## Polar metabolites in human stool from people with Crohn's disease, ulcerative colitis or no IBD (HILIC, negative mode)

Untargeted hydrophilic-interaction LC-MS in negative ion mode was applied to stool from people with Crohn's disease, ulcerative colitis and non-IBD controls, drawn from a US clinic cohort and a Dutch validation cohort. Crohn's disease can affect any part of the gut, while ulcerative colitis is confined to the colon. Negative mode favours acids such as fatty acids, bile acids and organic acids.

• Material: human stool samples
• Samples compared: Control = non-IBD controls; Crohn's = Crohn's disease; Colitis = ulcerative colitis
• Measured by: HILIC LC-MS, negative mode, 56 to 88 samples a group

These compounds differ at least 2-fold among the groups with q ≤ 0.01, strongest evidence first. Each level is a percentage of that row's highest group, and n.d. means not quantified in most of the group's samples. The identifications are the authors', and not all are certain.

| compound | Control | Crohn's | Colitis |
| --- | --- | --- | --- |
| Taurine | 3 | 100 | 60 |
| Cholic acid | 6 | 100 | 7 |
| Docosapentaenoic acid | 12 | 100 | 45 |
| Hydrocinnamic acid | 100 | 9 | 12 |
| Hexanoic acid | 100 | 10 | 10 |
| Sebacic acid | 100 | 17 | 32 |
| Linoleoyl ethanolamide | 22 | 100 | 25 |
| Caprylic acid | 100 | 12 | 19 |
| 3-Methyladipic acid or Pimelic acid | 100 | 13 | 31 |
| Suberic acid | 100 | 35 | 42 |
| N-Acetylglutamic acid | 100 | 34 | 38 |
| Orotic acid | 100 | 64 | 24 |
| Azelaic acid | 100 | 37 | 42 |
| Cystine | 33 | 100 | 59 |
| 2-Methylglutaric acid | 100 | 34 | 52 |

Taurine and the primary bile acid cholic acid are highest in Crohn's disease stool; raised cholic acid is in line with reduced bacterial conversion of primary into secondary bile acids. Medium-chain fatty acids (hexanoic and caprylic acid), the microbial phenylalanine product hydrocinnamic acid and dicarboxylic acids such as sebacic, suberic and azelaic acid are highest in non-IBD stool. The medium-chain fatty acids and hydrocinnamic acid are bacterial fermentation products, so their fall points to reduced microbial fermentation in disease.